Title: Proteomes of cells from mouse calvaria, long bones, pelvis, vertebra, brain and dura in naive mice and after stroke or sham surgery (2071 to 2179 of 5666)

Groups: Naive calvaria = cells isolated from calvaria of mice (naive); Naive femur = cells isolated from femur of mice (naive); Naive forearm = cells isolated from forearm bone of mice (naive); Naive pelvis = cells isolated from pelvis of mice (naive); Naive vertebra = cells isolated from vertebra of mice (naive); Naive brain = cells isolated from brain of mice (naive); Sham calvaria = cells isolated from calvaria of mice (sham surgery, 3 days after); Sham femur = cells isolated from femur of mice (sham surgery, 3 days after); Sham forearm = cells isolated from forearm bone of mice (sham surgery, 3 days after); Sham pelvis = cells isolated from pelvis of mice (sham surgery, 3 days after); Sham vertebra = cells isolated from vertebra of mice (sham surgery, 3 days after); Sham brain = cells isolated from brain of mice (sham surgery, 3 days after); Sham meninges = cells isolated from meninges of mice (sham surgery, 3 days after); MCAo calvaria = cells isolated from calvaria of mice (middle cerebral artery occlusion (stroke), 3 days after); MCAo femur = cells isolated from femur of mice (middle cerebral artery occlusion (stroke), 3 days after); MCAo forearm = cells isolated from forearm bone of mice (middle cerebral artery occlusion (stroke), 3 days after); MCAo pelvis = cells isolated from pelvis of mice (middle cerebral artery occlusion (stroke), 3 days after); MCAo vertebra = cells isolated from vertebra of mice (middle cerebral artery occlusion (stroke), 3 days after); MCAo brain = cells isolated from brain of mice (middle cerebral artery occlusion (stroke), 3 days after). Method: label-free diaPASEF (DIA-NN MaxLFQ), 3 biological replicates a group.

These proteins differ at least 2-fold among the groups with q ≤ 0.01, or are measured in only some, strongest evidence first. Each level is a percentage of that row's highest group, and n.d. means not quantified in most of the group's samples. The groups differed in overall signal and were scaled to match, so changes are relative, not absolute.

Gene name	Protein	Naive calvaria	Naive femur	Naive forearm	Naive pelvis	Naive vertebra	Naive brain	Sham calvaria	Sham femur	Sham forearm	Sham pelvis	Sham vertebra	Sham brain	Sham meninges	MCAo calvaria	MCAo femur	MCAo forearm	MCAo pelvis	MCAo vertebra	MCAo brain
Abi3bp	ABI family member 3-binding protein	30	14	17	n.d.	28	n.d.	96	16	17	n.d.	18	n.d.	66	100	n.d.	n.d.	n.d.	39	n.d.
Amer2	APC membrane recruitment protein 2	n.d.	n.d.	n.d.	n.d.	n.d.	33	n.d.	13	18	n.d.	n.d.	100	n.d.	n.d.	n.d.	n.d.	n.d.	n.d.	69
Slc32a1	Vesicular inhibitory amino acid transporter	n.d.	n.d.	n.d.	n.d.	n.d.	100	n.d.	n.d.	n.d.	n.d.	10	89	n.d.	n.d.	n.d.	n.d.	n.d.	n.d.	80
Eftud2	116 kDa U5 small nuclear ribonucleoprotein component	100	78	82	83	72	47	93	91	92	82	78	45	92	96	72	80	97	83	27
Tpd52l2	Tumor protein D54	39	84	80	74	63	40	30	73	76	74	60	52	19	43	47	55	51	42	100
Psmf1	Proteasome inhibitor PI31 subunit	62	100	66	84	60	29	34	91	72	73	40	22	n.d.	41	36	47	39	31	36
Otud7a	OTU domain-containing protein 7A	n.d.	n.d.	n.d.	n.d.	n.d.	9	n.d.	78	100	n.d.	n.d.	20	n.d.	n.d.	n.d.	n.d.	24	n.d.	10
Psap	Prosaposin	27	61	56	55	48	19	37	100	74	90	70	61	36	50	76	77	76	64	82
Yeats2	YEATS domain-containing protein 2	n.d.	35	35	28	22	94	n.d.	26	18	34	n.d.	99	n.d.	n.d.	29	27	23	25	100
Mug1	Murinoglobulin-1	60	12	23	23	16	25	57	16	22	21	18	15	100	47	24	17	19	24	6
Lrpap1	Alpha-2-macroglobulin receptor-associated protein	22	38	37	35	38	39	48	34	38	39	50	76	100	24	36	41	29	29	92
Tnks1bp1	182 kDa tankyrase-1-binding protein	n.d.	38	30	31	34	53	n.d.	39	34	32	27	100	22	n.d.	29	40	29	31	79
Rnpep	Aminopeptidase B	66	59	71	66	61	47	66	86	89	73	72	39	34	83	72	91	100	74	40
Gtf2a1	Transcription initiation factor IIA subunit 1	n.d.	100	76	56	53	11	n.d.	64	71	68	35	14	n.d.	n.d.	17	30	30	22	n.d.
Igfbp5	Insulin-like growth factor-binding protein 5	26	n.d.	n.d.	14	n.d.	n.d.	71	12	11	n.d.	n.d.	23	100	76	n.d.	19	16	23	26
Myl6	Myosin light polypeptide 6	48	80	66	66	85	25	66	94	100	87	77	29	44	69	46	74	53	70	41
Acad9	Complex I assembly factor ACAD9, mitochondrial	53	44	47	50	78	100	45	36	33	42	57	78	86	44	36	41	42	55	61
Lsm4	U6 snRNA-associated Sm-like protein LSm4	40	70	69	67	61	26	58	98	81	100	66	27	35	56	61	88	82	64	22
Megf9	Multiple epidermal growth factor-like domains protein 9	n.d.	17	11	25	n.d.	35	n.d.	20	15	13	15	83	n.d.	n.d.	n.d.	29	24	n.d.	100
Copg1	Coatomer subunit gamma-1	89	68	85	67	66	39	91	67	75	64	63	25	83	100	81	71	87	72	34
Xpo4	Exportin-4	76	100	88	77	70	28	61	52	51	52	54	n.d.	n.d.	86	79	78	94	76	n.d.
Pym1	Partner of Y14 and mago	24	72	53	59	43	n.d.	32	77	64	62	52	26	17	62	47	100	66	44	34
Padi2	Protein-arginine deiminase type-2	51	35	45	35	100	47	40	26	30	39	95	48	53	n.d.	22	29	33	93	36
Wls	Protein wntless homolog	79	34	34	38	43	33	57	37	43	44	60	22	72	35	100	37	54	57	15
Uqcc2	Ubiquinol-cytochrome c reductase complex assembly factor 2	n.d.	29	32	n.d.	62	75	n.d.	n.d.	18	31	52	80	n.d.	n.d.	n.d.	18	18	33	100
Gpd1l	Glycerol-3-phosphate dehydrogenase 1-like protein	57	47	52	48	41	100	49	46	41	44	42	78	25	58	48	53	58	54	89
Arhgap32	Rho GTPase-activating protein 32	n.d.	20	n.d.	n.d.	n.d.	27	n.d.	n.d.	n.d.	n.d.	9	31	n.d.	n.d.	n.d.	42	n.d.	100	31
Lrrc75a	Leucine-rich repeat-containing protein 75A	n.d.	n.d.	n.d.	n.d.	n.d.	100	n.d.	n.d.	n.d.	n.d.	15	86	n.d.	n.d.	n.d.	n.d.	n.d.	n.d.	87
Eef1b	Elongation factor 1-beta	46	84	67	67	51	22	38	100	79	75	56	31	23	52	51	71	64	48	56
Map2	Microtubule-associated protein 2	8	20	6	34	12	41	n.d.	n.d.	n.d.	n.d.	2	93	7	6	19	8	19	8	100
Selenbp1	Methanethiol oxidase	97	86	84	100	88	38	69	84	91	76	83	40	68	80	72	84	92	80	28
Neu1	Sialidase-1	31	48	38	47	44	16	n.d.	53	52	58	48	n.d.	n.d.	37	100	69	58	43	26
Gpx3	Glutathione peroxidase 3	87	19	23	n.d.	26	n.d.	100	17	18	24	26	n.d.	86	74	30	24	29	32	n.d.
Asah1	Acid ceramidase	67	86	77	74	91	31	56	71	76	100	89	40	84	52	88	78	86	80	36
F8a1	40-kDa huntingtin-associated protein	n.d.	36	33	36	19	100	n.d.	21	16	22	25	41	n.d.	n.d.	47	n.d.	39	15	98
Epha4	Ephrin type-A receptor 4	n.d.	n.d.	33	45	47	22	n.d.	36	43	41	39	16	n.d.	100	n.d.	34	41	59	16
Cpsf7	Cleavage and polyadenylation specificity factor subunit 7	42	44	40	39	32	n.d.	34	48	43	39	40	9	100	42	41	47	46	43	55
Spout1	28S rRNA (uridine-N(3))-methyltransferase	25	38	38	38	26	n.d.	40	47	58	66	76	n.d.	25	n.d.	100	60	40	36	7
Jakmip3	Janus kinase and microtubule-interacting protein 3	n.d.	n.d.	n.d.	n.d.	n.d.	11	n.d.	n.d.	n.d.	n.d.	n.d.	n.d.	n.d.	100	n.d.	n.d.	6	n.d.	11
Tomm22	Mitochondrial import receptor subunit TOM22 homolog	32	21	27	23	39	71	40	28	23	29	49	85	40	55	27	35	31	39	100
Fen1	Flap endonuclease 1	34	63	57	57	37	n.d.	33	100	88	78	49	n.d.	n.d.	37	66	56	54	40	n.d.
Nhp2	H/ACA ribonucleoprotein complex subunit 2	38	55	56	57	39	16	51	79	71	74	66	46	33	91	27	100	52	56	n.d.
Mrpl12	Large ribosomal subunit protein bL12m	16	38	32	29	40	41	16	46	43	34	35	64	21	19	20	36	28	29	100
Helb	DNA helicase B	14	12	15	14	26	100	11	12	11	13	39	n.d.	80	12	11	11	13	26	n.d.
Zhx2	Zinc fingers and homeoboxes protein 2	n.d.	n.d.	8	8	7	n.d.	100	n.d.	10	6	14	n.d.	47	n.d.	n.d.	n.d.	n.d.	n.d.	n.d.
Mtnd4	NADH-ubiquinone oxidoreductase chain 4	31	16	23	26	76	100	n.d.	15	27	23	63	51	60	22	19	24	20	71	53
Madd	MAP kinase-activating death domain protein	n.d.	34	21	26	22	100	n.d.	13	20	14	18	84	n.d.	n.d.	42	48	51	n.d.	89
Vinac1	Vinculin/alpha-catenin family member 1	63	56	52	56	56	78	32	46	39	42	26	36	15	28	48	33	47	47	100
Klhl40	Kelch-like protein 40	n.d.	83	71	100	41	22	70	85	79	43	49	n.d.	n.d.	n.d.	38	52	80	72	14
Praf2	PRA1 family protein 2	n.d.	n.d.	n.d.	n.d.	17	99	n.d.	n.d.	n.d.	n.d.	19	100	28	n.d.	n.d.	n.d.	n.d.	n.d.	77
Hepacam	Hepatic and glial cell adhesion molecule	n.d.	n.d.	n.d.	n.d.	n.d.	56	n.d.	n.d.	n.d.	n.d.	14	100	n.d.	n.d.	n.d.	n.d.	n.d.	n.d.	96
Rpl36	Large ribosomal subunit protein eL36	65	39	45	35	37	17	45	81	58	47	48	37	35	34	46	56	47	100	15
Taok3	Serine/threonine-protein kinase TAO3	70	100	83	89	69	34	77	81	86	81	63	24	n.d.	53	72	80	73	66	24
Ube2a	Ubiquitin-conjugating enzyme E2 A	42	86	100	78	60	17	n.d.	49	71	61	49	19	n.d.	32	41	48	67	37	20
Tsr2	Pre-rRNA-processing protein TSR2 homolog	13	26	31	23	15	76	15	34	35	37	22	100	n.d.	n.d.	97	17	20	16	88
Napsa	Napsin-A	39	32	38	34	29	n.d.	97	92	83	100	85	n.d.	n.d.	38	77	72	100	77	n.d.
Calb1	Calbindin	n.d.	n.d.	n.d.	n.d.	n.d.	58	n.d.	n.d.	n.d.	n.d.	4	83	n.d.	n.d.	n.d.	n.d.	n.d.	n.d.	100
Igfals	Insulin-like growth factor-binding protein complex acid labile subunit	50	n.d.	22	20	25	11	100	9	15	14	11	n.d.	62	45	n.d.	15	29	33	n.d.
Frmpd4	FERM and PDZ domain-containing protein 4	38	n.d.	7	n.d.	n.d.	n.d.	n.d.	10	35	25	18	7	n.d.	n.d.	100	n.d.	14	23	8
Eif4e	Eukaryotic translation initiation factor 4E	67	87	90	78	74	44	80	67	79	74	74	44	27	49	100	77	76	65	45
Dcp1a	mRNA-decapping enzyme 1A	70	100	86	91	76	30	89	76	89	75	67	20	n.d.	75	51	68	67	48	34
Rigi	Antiviral innate immune response receptor RIG-I	100	71	66	63	64	n.d.	n.d.	48	53	59	47	n.d.	31	71	95	63	70	70	n.d.
Pdia4	Protein disulfide-isomerase A4	62	81	83	75	78	26	76	100	96	98	99	43	80	75	39	100	95	77	40
Afg3l2	Mitochondrial inner membrane m-AAA protease component AFG3L2	40	47	44	46	70	96	37	37	36	49	63	68	50	39	33	40	36	58	100
Trak1	Trafficking kinesin-binding protein 1	n.d.	76	46	58	33	n.d.	n.d.	92	70	67	67	12	n.d.	n.d.	27	100	52	36	14
Ik	Protein Red	45	100	85	87	65	30	43	91	83	96	58	34	56	40	78	74	62	49	31
Eps15	Epidermal growth factor receptor substrate 15	73	100	80	93	77	30	42	89	76	84	62	34	37	60	45	79	66	49	37
Gtpbp1	GTP-binding protein 1	70	89	100	87	71	40	36	79	61	68	53	35	n.d.	59	65	65	88	61	31
Slc25a18	Mitochondrial glutamate carrier 2	n.d.	n.d.	n.d.	n.d.	n.d.	100	n.d.	n.d.	n.d.	n.d.	12	65	n.d.	n.d.	n.d.	n.d.	n.d.	n.d.	73
Pdcl3	Phosducin-like protein 3	41	46	56	47	54	19	34	59	73	55	59	22	n.d.	65	100	61	51	45	25
Arcn1	Coatomer subunit delta	88	64	68	71	62	37	96	81	75	77	76	39	60	92	95	100	92	84	33
Pcyt2	Ethanolamine-phosphate cytidylyltransferase	34	37	35	42	31	100	n.d.	29	21	30	21	67	n.d.	n.d.	40	28	22	34	70
Mmtag2	Multiple myeloma tumor-associated protein 2 homolog	48	18	17	14	n.d.	n.d.	31	17	16	15	11	n.d.	n.d.	100	26	14	15	18	n.d.
Lrp11	Low-density lipoprotein receptor-related protein 11	n.d.	n.d.	n.d.	n.d.	n.d.	n.d.	n.d.	89	100	n.d.	78	9	n.d.	n.d.	n.d.	n.d.	n.d.	n.d.	10
Rpl9	Large ribosomal subunit protein uL6	100	63	69	62	77	34	55	72	69	72	60	25	42	65	29	61	52	58	19
Gstp1	Glutathione S-transferase P 1	25	29	32	28	28	62	37	47	43	67	63	100	61	26	39	30	33	32	66
Fahd1	Oxaloacetate tautomerase FAHD1, mitochondrial	30	37	39	47	66	91	23	38	34	45	44	85	65	n.d.	42	21	32	44	100
Rab23	Ras-related protein Rab-23	n.d.	n.d.	n.d.	n.d.	n.d.	85	n.d.	n.d.	32	19	24	100	n.d.	n.d.	n.d.	n.d.	n.d.	n.d.	100
Ykt6	Synaptobrevin homolog YKT6	34	30	30	30	30	100	34	30	33	33	32	77	18	31	35	37	34	31	81
Arl15	ADP-ribosylation factor-like protein 15	n.d.	n.d.	n.d.	11	n.d.	66	n.d.	13	14	13	16	81	n.d.	n.d.	n.d.	29	n.d.	n.d.	100
Iws1	Protein IWS1 homolog	31	61	48	51	44	n.d.	49	64	81	67	53	27	n.d.	21	100	61	48	40	n.d.
Itih4	Inter alpha-trypsin inhibitor, heavy chain 4	100	18	14	23	24	34	44	13	13	18	19	6	76	57	30	24	25	42	12
Wdr13	WD repeat-containing protein 13	n.d.	n.d.	n.d.	n.d.	n.d.	100	n.d.	n.d.	n.d.	n.d.	10	64	n.d.	n.d.	n.d.	n.d.	n.d.	n.d.	83
Eif4a2	Eukaryotic initiation factor 4A-II	39	21	25	23	32	100	42	16	17	19	22	36	60	35	66	28	24	35	66
Naxd	ATP-dependent (S)-NAD(P)H-hydrate dehydratase	32	30	35	32	54	100	32	30	38	39	48	74	77	24	45	36	35	51	98
Hopx	Homeodomain-only protein	n.d.	21	22	17	22	30	n.d.	41	42	38	38	100	n.d.	62	n.d.	51	40	33	87
Prorsd1	Prolyl-tRNA synthetase associated domain-containing protein 1	60	82	76	76	65	n.d.	49	100	94	94	70	n.d.	n.d.	47	62	59	56	53	29
Ctsd	Cathepsin D	56	77	74	66	81	25	52	82	83	90	81	35	71	41	100	87	92	89	45
Micu3	Calcium uptake protein 3, mitochondrial	n.d.	n.d.	n.d.	n.d.	n.d.	100	n.d.	n.d.	n.d.	n.d.	23	93	n.d.	n.d.	n.d.	n.d.	n.d.	28	70
Arfip2	Arfaptin-2	n.d.	n.d.	15	n.d.	n.d.	74	n.d.	n.d.	14	n.d.	18	65	n.d.	n.d.	n.d.	16	15	n.d.	100
Gdap1	Ganglioside-induced differentiation-associated protein 1	n.d.	32	24	25	20	80	n.d.	21	n.d.	n.d.	18	100	n.d.	n.d.	n.d.	n.d.	n.d.	n.d.	76
Flot1	Flotillin-1	40	46	38	43	39	100	41	36	31	40	41	66	34	39	43	45	45	41	97
Dctn6	Dynactin subunit 6	35	44	35	42	36	84	n.d.	37	28	37	27	100	29	36	25	49	51	30	93
Snu13	NHP2-like protein 1	50	72	75	71	64	19	58	96	86	91	70	19	39	49	57	92	100	70	23
Nrdc	Nardilysin	96	94	94	96	85	56	84	95	93	92	83	40	86	87	100	74	86	91	36
Nubp2	Cytosolic Fe-S cluster assembly factor NUBP2	44	60	53	65	47	25	n.d.	42	41	36	44	39	n.d.	56	100	83	56	48	24
Mfn2	Mitofusin-2	29	22	32	22	28	100	52	25	40	39	42	89	71	n.d.	29	27	32	34	70
Prelp	Prolargin	59	11	23	13	100	n.d.	68	n.d.	29	18	65	n.d.	54	38	n.d.	35	10	74	n.d.
Them6	Protein THEM6	38	15	26	n.d.	34	100	n.d.	19	27	20	27	44	n.d.	n.d.	n.d.	n.d.	n.d.	22	45
Rpl7	Large ribosomal subunit protein uL30	77	31	40	39	36	28	43	94	75	73	80	36	41	43	40	54	49	100	20
Psmb8	Proteasome subunit beta type-8	40	26	28	22	21	92	51	24	23	27	23	100	24	42	41	17	27	22	31
Creld1	Protein disulfide isomerase Creld1	50	13	15	15	38	82	n.d.	19	22	23	20	66	100	46	n.d.	17	17	25	77
Nme1/Nme2	Nucleoside diphosphate kinase A	25	26	31	29	25	49	56	77	74	49	61	69	44	37	59	56	68	54	100
Tax1bp1	Tax1-binding protein 1 homolog	10	11	10	11	9	8	64	10	10	10	9	9	100	31	12	10	10	8	8
Sorl1	Sortilin-related receptor	80	57	58	63	67	51	99	71	71	76	78	45	100	97	88	81	84	80	26
Eif5b	Eukaryotic translation initiation factor 5B	76	71	76	80	75	33	54	94	100	90	84	31	70	49	90	80	88	77	37
Cdc40	Pre-mRNA-processing factor 17	100	56	62	59	49	23	68	60	72	67	56	24	49	44	34	50	75	62	n.d.
Capn5	Calpain-5	n.d.	37	28	n.d.	25	100	n.d.	19	22	21	33	88	n.d.	n.d.	n.d.	20	27	33	70
Bola2	BolA-like protein 2	47	86	89	79	61	34	48	100	86	94	78	29	n.d.	55	52	93	92	56	70